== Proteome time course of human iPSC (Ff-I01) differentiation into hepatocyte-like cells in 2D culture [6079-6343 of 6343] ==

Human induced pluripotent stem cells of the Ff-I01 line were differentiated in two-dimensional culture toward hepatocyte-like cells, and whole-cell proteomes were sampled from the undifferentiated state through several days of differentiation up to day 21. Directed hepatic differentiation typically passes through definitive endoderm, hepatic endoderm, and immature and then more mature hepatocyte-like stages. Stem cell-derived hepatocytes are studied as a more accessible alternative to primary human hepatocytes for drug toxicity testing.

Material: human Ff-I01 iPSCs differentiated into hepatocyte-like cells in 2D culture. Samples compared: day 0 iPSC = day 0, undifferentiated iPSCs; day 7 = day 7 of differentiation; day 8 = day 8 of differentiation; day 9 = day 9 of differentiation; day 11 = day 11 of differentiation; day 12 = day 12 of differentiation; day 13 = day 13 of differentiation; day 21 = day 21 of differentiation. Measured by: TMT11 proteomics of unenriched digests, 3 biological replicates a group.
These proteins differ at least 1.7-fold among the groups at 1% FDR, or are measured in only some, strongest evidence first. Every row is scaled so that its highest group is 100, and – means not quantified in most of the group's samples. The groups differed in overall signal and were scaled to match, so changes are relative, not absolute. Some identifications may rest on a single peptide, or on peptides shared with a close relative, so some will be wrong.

symbol	protein name	day 0 iPSC	day 7	day 8	day 9	day 11	day 12	day 13	day 21
POLR3K	DNA-directed RNA polymerase III subunit RPC10	100	77	97	81	73	65	69	51
CXADR	Coxsackievirus and adenovirus receptor	100	83	64	53	50	64	79	85
OSBP	Oxysterol-binding protein 1	59	57	56	64	61	70	73	100
RPL27A	60S ribosomal protein L27a	90	43	71	72	73	74	62	100
ESYT1	Extended synaptotagmin-1	47	89	100	77	66	78	78	69
PPP1R12B	Protein phosphatase 1 regulatory subunit 12B	100	45	68	73	78	80	71	98
MAP2K2	Dual specificity mitogen-activated protein kinase kinase 2	100	73	66	61	49	58	53	72
ARHGEF11	Rho guanine nucleotide exchange factor 11	61	100	82	81	79	77	91	55
PICK1	PRKCA-binding protein	100	53	56	66	68	59	56	94
GCOM2	Putative GRINL1B complex locus protein 2	100	48	56	67	61	55	48	90
SRP19	Signal recognition particle 19 kDa protein	69	51	64	67	60	66	57	100
OGFR	Opioid growth factor receptor	58	59	49	54	65	80	79	100
WDR73	Integrator complex assembly factor WDR73	97	100	98	98	85	73	80	52
CUL2	Cullin-2	100	71	65	70	64	59	55	53
FASTKD5	FAST kinase domain-containing protein 5, mitochondrial	50	86	83	60	61	63	74	100
MGST3	Microsomal glutathione S-transferase 3	52	56	62	65	70	100	100	97
COG8	Conserved oligomeric Golgi complex subunit 8	55	78	82	63	76	77	100	91
SIRT6	NAD-dependent protein deacylase sirtuin-6	100	88	72	78	64	61	49	52
SRXN1	Sulfiredoxin-1	52	60	65	64	47	46	52	100
RPS27A	Ubiquitin-ribosomal protein eS31 fusion protein	100	59	63	67	68	56	57	72
GGA3	ADP-ribosylation factor-binding protein GGA3	100	54	72	78	75	78	82	70
PACS2	Phosphofurin acidic cluster sorting protein 2	86	50	60	69	70	86	79	100
ARL5B	ADP-ribosylation factor-like protein 5B	55	60	62	57	52	56	60	100
ANXA6	Annexin A6	48	46	54	66	62	74	66	100
MID1	E3 ubiquitin-protein ligase Midline-1	100	52	53	74	72	46	58	70
PARS2	Probable proline--tRNA ligase, mitochondrial	53	75	74	62	79	91	100	89
SRP14	Signal recognition particle 14 kDa protein	84	88	96	92	100	92	72	55
DHX30	ATP-dependent RNA helicase DHX30	72	91	100	92	89	95	68	54
ISG20L2	Interferon-stimulated 20 kDa exonuclease-like 2	79	100	95	93	89	90	80	52
CDK5	Cyclin-dependent kinase 5	58	100	100	96	81	81	79	94
BMS1	Ribosome biogenesis protein BMS1 homolog	98	90	100	82	77	85	74	50
TBC1D7	TBC1 domain family member 7	100	59	62	68	52	61	48	54
ATF7	Cyclic AMP-dependent transcription factor ATF-7	69	100	83	86	77	75	70	52
DOT1L	Histone-lysine N-methyltransferase, H3 lysine-79 specific	76	93	87	86	100	94	83	54
PARD6G	Partitioning defective 6 homolog gamma	100	87	98	86	78	64	72	54
IFT81	Intraflagellar transport protein 81 homolog	100	83	80	82	69	69	56	52
EIF5	Eukaryotic translation initiation factor 5	100	59	56	63	55	54	49	79
FAM50A	Protein FAM50A	66	100	87	99	67	56	50	51
MAX	Protein max	100	73	75	90	73	72	64	57
RIOX2	Ribosomal oxygenase 2	100	95	75	64	69	63	72	54
HINT1	Adenosine 5'-monophosphoramidase HINT1	100	50	43	62	45	45	48	100
CTNNAL1	Alpha-catulin	76	53	66	82	65	60	72	100
GATC	Glutamyl-tRNA(Gln) amidotransferase subunit C, mitochondrial	100	90	77	56	57	58	67	78
COMMD4	COMM domain-containing protein 4	100	59	46	57	53	52	56	79
MARCH7	E3 ubiquitin-protein ligase MARCH7	91	100	96	85	66	54	60	56
CHFR	E3 ubiquitin-protein ligase CHFR	77	88	100	75	67	53	50	58
GNPTAB	N-acetylglucosamine-1-phosphotransferase subunits alpha/beta	53	59	76	77	80	95	100	76
POGLUT2	Protein O-glucosyltransferase 2	60	94	100	98	78	75	69	53
C1orf52	UPF0690 protein C1orf52	100	95	91	86	80	65	69	49
MRPL14	Large ribosomal subunit protein uL14m	48	58	55	48	65	79	83	100
TSPYL1	Testis-specific Y-encoded-like protein 1	65	100	89	77	54	46	55	55
MAEA	Macrophage erythroblast attacher	100	61	57	60	64	66	67	59
CAP1	Adenylyl cyclase-associated protein 1	94	56	47	62	54	58	59	100
ZBTB11	Zinc finger and BTB domain-containing protein 11	55	100	88	70	67	59	61	55
TCEB2	Transcription elongation factor B polypeptide 2	100	48	44	60	67	66	61	71
NFKB2	Nuclear factor NF-kappa-B p100 subunit	46	79	73	70	53	61	60	100
UBA1	Ubiquitin-like modifier-activating enzyme 1	100	59	52	64	53	50	46	48
SNAPIN	SNARE-associated protein Snapin	57	63	68	71	74	77	84	100
PDCD2	Programmed cell death protein 2	58	100	78	63	60	51	52	60
TPM4	Tropomyosin alpha-4 chain	54	75	57	61	95	75	85	100
CHMP1B	Charged multivesicular body protein 1b	90	98	100	94	83	67	55	99
C2orf69	Mitochondrial protein C2orf69	100	49	51	50	59	55	57	63
ZNF22	Zinc finger protein 22	52	72	55	68	100	91	69	58
CSK	Tyrosine-protein kinase CSK	100	73	66	78	57	56	54	51
NDUFB6	NADH dehydrogenase [ubiquinone] 1 beta subcomplex subunit 6	49	65	75	53	69	87	85	100
RB1CC1	RB1-inducible coiled-coil protein 1	100	53	64	64	55	50	46	46
MTRF1	Peptide chain release factor 1, mitochondrial	58	59	62	51	61	61	67	100
VPS41	Vacuolar protein sorting-associated protein 41 homolog	77	55	58	83	82	86	80	100
EDRF1	Erythroid differentiation-related factor 1	100	60	66	72	59	53	52	49
RPL34	Large ribosomal subunit protein eL34	100	45	57	65	69	73	50	93
UBE3A	Ubiquitin-protein ligase E3A	100	57	49	57	62	56	61	66
MRPL2	Large ribosomal subunit protein uL2m	65	48	56	62	73	91	94	100
RPS19	Small ribosomal subunit protein eS19	76	56	63	70	75	75	56	100
RABGGTB	Geranylgeranyl transferase type-2 subunit beta	100	51	50	61	53	57	56	85
PGS1	CDP-diacylglycerol--glycerol-3-phosphate 3-phosphatidyltransferase, mitochondrial	53	89	100	81	72	80	76	88
NOC3L	Nucleolar complex protein 3 homolog	46	82	100	89	76	87	74	58
C1GALT1C1	C1GALT1-specific chaperone 1	59	80	100	81	51	54	67	98
BICD2	Protein bicaudal D homolog 2	100	62	63	56	67	80	88	89
TRMT10C	tRNA methyltransferase 10 homolog C	52	100	91	73	75	72	80	70
PSMD3	26S proteasome non-ATPase regulatory subunit 3	100	76	75	69	65	69	57	73
RPS6KA4	Ribosomal protein S6 kinase	51	74	90	76	88	97	85	100
MRPL44	Large ribosomal subunit protein mL44	63	78	64	57	76	83	95	100
REXO4	RNA exonuclease 4	62	99	100	78	59	64	58	54
CDC42EP4	Cdc42 effector protein 4	52	67	54	81	87	75	79	100
NUDT2	Bis(5'-nucleosyl)-tetraphosphatase [asymmetrical]	100	63	57	63	49	47	48	61
LYRM4	LYR motif-containing protein 4	46	53	57	63	63	79	98	100
GYG1	Glycogenin-1	100	73	64	65	55	45	49	67
CHURC1	Protein Churchill	100	84	70	79	52	62	50	55
USP32	Ubiquitin carboxyl-terminal hydrolase 32	100	66	56	64	57	52	58	71
CHCHD1	Small ribosomal subunit protein mS37	51	75	71	68	85	90	100	97
RIOX1	Ribosomal oxygenase 1	58	100	83	81	68	65	67	83
MPZL1	Myelin protein zero-like protein 1	55	68	52	55	61	84	100	66
DHX35	Probable ATP-dependent RNA helicase DHX35	100	98	95	98	76	79	67	56
FAM168A	Protein FAM168A	72	100	86	83	72	72	73	51
RPL35A	Large ribosomal subunit protein eL33	65	45	53	71	75	75	55	100
PARVA	Alpha-parvin	63	50	47	69	62	77	80	100
TMEM260	Protein O-mannosyl-transferase TMEM260	53	76	79	60	63	67	71	100
CHMP7	Charged multivesicular body protein 7	100	85	83	64	60	60	55	69
OCIAD2	OCIA domain-containing protein 2	94	75	79	74	62	57	71	100
BCL10	B-cell lymphoma/leukemia 10	100	70	90	89	68	75	59	49
GYS1	Glycogen [starch] synthase, muscle	58	56	66	76	89	87	89	100
RPL13	Large ribosomal subunit protein eL13	100	49	63	69	77	78	65	98
EBNA1BP2	Probable rRNA-processing protein EBP2	100	82	87	93	74	81	65	47
MAP3K7	Mitogen-activated protein kinase kinase kinase 7	100	58	56	53	51	55	66	86
MAGED2	Melanoma-associated antigen D2	100	56	70	70	75	72	68	77
SH3PXD2B	SH3 and PX domain-containing protein 2B	100	87	90	71	64	65	49	55
BCL9L	B-cell CLL/lymphoma 9-like protein	56	68	84	86	100	81	82	62
FAM76B	Protein FAM76B	52	100	98	85	77	60	63	56
GALNT7	N-acetylgalactosaminyltransferase 7	100	54	81	73	80	84	89	65
RPS11	Small ribosomal subunit protein uS17	100	47	70	77	77	91	58	96
STK10	Serine/threonine-protein kinase 10	86	83	87	100	70	58	61	51
ZNF622	Cytoplasmic 60S subunit biogenesis factor ZNF622	76	100	74	71	65	63	54	74
LRRC14	Leucine-rich repeat-containing protein 14	100	72	82	78	76	61	57	47
NOL9	Polynucleotide 5'-hydroxyl-kinase NOL9	65	89	100	89	75	73	70	51
PHB2	Prohibitin-2	51	83	85	67	68	71	74	100
DHDDS	Dehydrodolichyl diphosphate synthase complex subunit DHDDS	49	100	92	62	64	78	91	69
GNAQ	Guanine nucleotide-binding protein G(q) subunit alpha	52	83	100	84	81	99	99	76
GNB1	Guanine nucleotide-binding protein G(I)/G(S)/G(T) subunit beta-1	50	94	93	81	78	91	100	77
RAB11FIP2	Rab11 family-interacting protein 2	53	64	80	79	78	89	100	59
APPL1	DCC-interacting protein 13-alpha	100	55	65	96	92	89	85	97
ITPR3	Inositol 1,4,5-trisphosphate-gated calcium channel ITPR3	52	100	98	72	66	57	59	56
C18orf8	Regulator of MON1-CCZ1	46	85	92	100	71	73	74	86
CARHSP1	Calcium-regulated heat-stable protein 1	51	79	100	91	75	58	56	71
PYCR2	Pyrroline-5-carboxylate reductase 2	70	77	71	54	67	81	100	87
ZMYND11	Zinc finger MYND domain-containing protein 11	46	65	80	82	87	80	62	100
DIAPH2	Protein diaphanous homolog 2	92	90	100	89	58	63	56	74
HSD17B8	(3R)-3-hydroxyacyl-CoA dehydrogenase	96	58	68	58	79	85	100	100
ZNF414	Zinc finger protein 414	81	100	73	75	67	53	56	69
PSMA7	Proteasome subunit alpha type-7	100	69	60	63	61	48	52	62
SLC44A1	Choline transporter-like protein 1	54	54	58	70	85	99	100	54
PSMD7	26S proteasome non-ATPase regulatory subunit 7	100	81	73	71	68	61	57	81
PAFAH1B1	Platelet-activating factor acetylhydrolase IB subunit beta	100	81	72	73	61	55	54	64
KANSL1	KAT8 regulatory NSL complex subunit 1	100	91	69	73	64	55	58	55
CWC25	Pre-mRNA-splicing factor CWC25 homolog	48	100	67	65	60	55	66	52
SLC39A10	Zinc transporter ZIP10	72	84	100	92	87	65	67	53
DEF8	Differentially expressed in FDCP 8 homolog	56	100	94	97	76	74	82	79
NTAQ1	Protein N-terminal glutamine amidohydrolase	100	75	72	69	68	57	60	49
KCTD6	BTB/POZ domain-containing protein KCTD6	54	91	100	97	82	85	74	52
ZC3H3	Zinc finger CCCH domain-containing protein 3	100	63	83	78	74	82	67	47
EIF2B1	Translation initiation factor eIF2B subunit alpha	100	55	56	66	69	57	47	63
ZNFX1	NFX1-type zinc finger-containing protein 1	52	67	76	59	58	57	56	100
TUBG1	Tubulin gamma-1 chain	100	76	83	79	67	61	56	59
PRKAG1	5'-AMP-activated protein kinase subunit gamma-1	63	53	53	67	69	73	56	100
KTI12	Protein KTI12 homolog	100	63	57	63	60	58	57	72
CPT2	Carnitine O-palmitoyltransferase 2, mitochondrial	57	63	72	61	71	73	81	100
SELENOO	Protein adenylyltransferase SelO, mitochondrial	53	53	67	65	70	71	88	100
RABEP2	Rab GTPase-binding effector protein 2	66	57	61	73	75	74	73	100
M0R2C6	serine--tRNA ligase	55	68	62	55	72	74	86	100
DSCR3	Down syndrome critical region protein 3	90	58	62	71	80	73	79	100
RECQL	ATP-dependent DNA helicase Q1	100	69	67	78	70	58	53	62
RPS13	Small ribosomal subunit protein uS15	92	47	61	82	81	88	57	100
ASCC2	Activating signal cointegrator 1 complex subunit 2	100	52	68	69	61	71	56	87
CC2D1B	Coiled-coil and C2 domain-containing protein 1B	56	59	57	61	64	69	73	100
MICU2	Calcium uptake protein 2, mitochondrial	68	53	60	54	68	71	76	100
VPS4B	Vacuolar protein sorting-associated protein 4B	100	71	67	69	60	61	55	91
MACROD1	ADP-ribose glycohydrolase MACROD1	48	50	60	71	100	88	88	78
IST1	IST1 homolog	100	60	61	66	69	65	56	53
CNOT11	CCR4-NOT transcription complex subunit 11	100	61	62	72	71	69	62	57
YME1L1	ATP-dependent zinc metalloprotease YME1L1	53	91	98	72	80	84	100	86
AKT1S1	Proline-rich AKT1 substrate 1	100	56	50	58	57	61	64	79
PRMT9	Protein arginine N-methyltransferase 9	100	66	68	76	69	63	55	52
PAK2	Serine/threonine-protein kinase PAK 2	100	62	55	57	56	64	64	100
NFX1	Transcriptional repressor NF-X1	100	57	64	77	88	89	69	71
PSMD4	26S proteasome non-ATPase regulatory subunit 4	100	74	69	69	70	57	57	73
DCP1A	mRNA-decapping enzyme 1A	76	59	55	54	62	67	73	100
NKTR	NK-tumor recognition protein	68	88	83	100	82	66	63	53
RCC1	Regulator of chromosome condensation	51	100	92	73	71	73	72	86
ZFYVE1	Zinc finger FYVE domain-containing protein 1	76	66	62	79	54	66	64	100
hCG_1984214	28S ribosomal protein S17, mitochondrial	55	72	71	70	86	94	90	100
GNAI2	Guanine nucleotide-binding protein G(i) subunit alpha-2	55	75	75	72	67	81	89	100
DSTN	Destrin	100	50	49	59	50	54	59	85
USP34	Ubiquitin carboxyl-terminal hydrolase 34	100	56	60	59	65	58	60	61
TMEM223	Transmembrane protein 223	51	71	70	52	62	72	79	100
NDUFA6	NADH dehydrogenase [ubiquinone] 1 alpha subcomplex subunit 6	69	71	72	55	67	80	89	100
NDUFAF3	NADH dehydrogenase [ubiquinone] 1 alpha subcomplex assembly factor 3	100	66	62	53	65	65	83	81
FBXL15	F-box/LRR-repeat protein 15	59	60	63	52	57	62	68	100
TBL1XR1	F-box-like/WD repeat-containing protein TBL1XR1	84	100	71	62	71	59	58	56
SENP2	Sentrin-specific protease 2	63	100	97	97	91	97	80	49
NEDD8-MDP1	Magnesium-dependent phosphatase 1	100	64	57	66	58	54	60	54
MAML1	Mastermind-like protein 1	100	71	65	70	72	64	54	56
CCDC97	Coiled-coil domain-containing protein 97	96	100	81	71	65	63	60	55
EPG5	Ectopic P granules protein 5 homolog	100	56	72	64	82	83	82	97
SPEN	Msx2-interacting protein	87	100	81	77	71	61	64	56
SART3		100	60	61	68	64	52	50	79
SLC9A8	Sodium/hydrogen exchanger 8	61	60	55	56	65	64	76	100
HIF1AN	Hypoxia-inducible factor 1-alpha inhibitor	100	52	53	69	59	59	56	55
KIF3B	Kinesin-like protein KIF3B	83	91	100	84	68	73	65	54
DENR	Density-regulated protein	100	54	50	66	65	70	59	92
NDUFS1	NADH-ubiquinone oxidoreductase 75 kDa subunit, mitochondrial	60	72	73	56	60	75	84	100
SMG9	Nonsense-mediated mRNA decay factor SMG9	100	89	82	69	54	55	56	75
BACH1	Transcription regulator protein BACH1	100	67	67	81	81	73	79	56
RIC8A	Chaperone Ric-8A	72	66	62	62	55	64	71	100
ARNT	Aryl hydrocarbon receptor nuclear translocator	100	78	65	61	59	56	57	55
LSR	Lipolysis-stimulated lipoprotein receptor	57	82	72	66	56	68	69	100
UBOX5	RING finger protein 37	96	100	91	76	70	63	59	54
AFF4	AF4/FMR2 family member 4	55	100	89	88	86	84	78	100
RPL23	Large ribosomal subunit protein uL14	83	57	72	71	72	75	57	100
RPL3	Large ribosomal subunit protein uL3	100	51	80	88	80	77	66	93
PTPN9	Tyrosine-protein phosphatase non-receptor type 9	61	62	67	67	89	90	100	57
FEM1A	Protein fem-1 homolog A	100	67	73	88	96	88	65	52
EPM2AIP1	EPM2A-interacting protein 1	63	86	100	89	80	67	68	53
FN3KRP	Ketosamine-3-kinase	100	55	50	68	61	65	63	56
TOMM40	Mitochondrial import receptor subunit TOM40 homolog	51	100	86	81	82	79	78	74
STXBP3	Syntaxin-binding protein 3	53	81	84	72	64	78	81	100
ZFP64	Zinc finger protein 64	65	86	87	100	96	98	64	52
DDX27	Probable ATP-dependent RNA helicase DDX27	86	97	100	80	69	73	67	50
AK6	Adenylate kinase isoenzyme 6	100	64	53	57	58	60	57	54
PSD3	PH and SEC7 domain-containing protein 3	71	55	76	88	90	63	65	100
TRIM41	E3 ubiquitin-protein ligase TRIM41	53	100	90	86	69	61	63	51
ZDHHC5	Palmitoyltransferase ZDHHC5	52	88	70	60	74	88	100	81
LRRC47	Leucine-rich repeat-containing protein 47	100	57	62	73	68	70	58	65
STAMBP	STAM-binding protein	100	61	56	72	58	59	52	81
DPP9	Dipeptidyl peptidase 9	100	59	57	69	61	68	62	86
MRPL54	Large ribosomal subunit protein mL54	57	65	60	54	75	81	94	100
AGO2	Protein argonaute-2	100	72	82	91	77	75	56	69
B4DLN1	Mitochondrial dicarboxylate carrier	58	74	71	55	67	69	78	100
RHOT2	Mitochondrial Rho GTPase 2	53	68	65	58	72	77	83	100
TSC22D2	TSC22 domain family protein 2	54	57	70	72	94	95	100	69
COMMD9	COMM domain-containing protein 9	62	54	54	69	68	69	69	100
GHITM	Growth hormone-inducible transmembrane protein	54	100	90	78	68	74	65	58
ZC3H8	Zinc finger CCCH domain-containing protein 8	68	100	89	98	71	63	61	57
KRR1	KRR1 small subunit processome component homolog	57	80	89	100	85	86	57	53
MED19	Mediator of RNA polymerase II transcription subunit 19	56	99	97	100	80	74	82	61
SNX11	Sorting nexin-11	57	100	92	96	79	77	77	61
MED7	Mediator of RNA polymerase II transcription subunit 7	74	100	86	77	66	56	63	54
TRIP4	Activating signal cointegrator 1	67	54	64	72	77	79	72	100
BLOC1S5	Biogenesis of lysosome-related organelles complex 1 subunit 5	70	55	54	66	64	63	66	100
ALG6	Dolichyl pyrophosphate Man9GlcNAc2 alpha-1,3-glucosyltransferase	54	82	89	92	90	100	90	92
PRORP	Mitochondrial ribonuclease P catalytic subunit	76	100	98	75	70	70	72	58
L2HGDH	L-2-hydroxyglutarate dehydrogenase, mitochondrial	62	58	62	61	73	82	100	81
PLIN3	Perilipin-3	75	55	68	68	98	65	65	100
PAPD4	Poly(A) RNA polymerase GLD2	57	95	100	82	91	99	100	67
FARS2	Phenylalanine--tRNA ligase, mitochondrial	55	82	65	67	73	71	90	100
ABITRAM	Protein Abitram	53	95	100	85	83	72	78	75
BRAF	Serine/threonine-protein kinase B-raf	100	53	61	56	59	75	66	76
USP35	Ubiquitin carboxyl-terminal hydrolase	70	53	62	62	86	77	75	100
ATP5PD	ATP synthase peripheral stalk subunit d, mitochondrial	54	79	91	71	84	97	100	89
FAM83G	Protein FAM83G	98	100	95	94	67	58	54	77
WASHC2C	WASH complex subunit 2C	100	57	66	76	81	87	83	99
KIF5B	Kinesin-1 heavy chain	100	79	83	90	79	77	57	95
ING2	Inhibitor of growth protein 2	94	95	92	92	100	74	75	57
SCRN1	Secernin-1	63	100	88	88	59	60	54	75
ITGA7	Integrin alpha-7	92	60	83	76	88	90	100	57
RHOT1	Mitochondrial Rho GTPase 1	55	74	84	74	82	100	85	70
GNL3L	Guanine nucleotide-binding protein-like 3-like protein	74	100	83	81	68	67	54	68
CCDC53	WASH complex subunit CCDC53	100	75	80	77	56	54	61	61
POLRMT	DNA-directed RNA polymerase, mitochondrial	72	73	64	58	96	100	91	86
TMA7	Translation machinery-associated protein 7	100	57	77	78	84	97	75	58
ARHGAP26	Rho GTPase-activating protein 26	60	57	67	76	100	99	92	58
CCNH	Cyclin-H	86	100	87	87	79	69	83	58
PIPSL	Putative PIP5K1A and PSMD4-like protein	55	87	73	67	72	99	100	82
ACTR1A	Alpha-centractin	100	77	86	81	68	71	57	60
COMMD10	COMM domain-containing protein 10	79	61	57	71	81	75	80	100
PUS3	tRNA pseudouridine(38/39) synthase	100	76	78	74	60	56	56	58
MRPL27	39S ribosomal protein L27, mitochondrial	58	59	56	59	74	86	100	99
RECQL5	ATP-dependent DNA helicase Q5	58	100	99	79	81	75	84	71
ZDHHC17	Palmitoyltransferase ZDHHC17	61	62	66	61	68	88	100	57
GCFC2	Intron Large complex component GCFC2	100	66	57	60	61	61	63	62
MRPS31	Small ribosomal subunit protein mS31	57	97	95	70	80	86	94	100
PFKFB4	6-phosphofructo-2-kinase/fructose-2,6-bisphosphatase 4	64	58	68	77	85	95	83	100
MRPL53	Large ribosomal subunit protein mL53	58	83	78	67	70	72	88	100
TP53RK	EKC/KEOPS complex subunit TP53RK	100	74	99	99	83	75	58	75
NUB1	NEDD8 ultimate buster 1	100	74	75	83	80	74	58	63
INPPL1	Phosphatidylinositol 3,4,5-trisphosphate 5-phosphatase 2	100	71	63	68	71	73	70	57
AMBRA1	Activating molecule in BECN1-regulated autophagy protein 1	100	99	88	81	70	65	57	60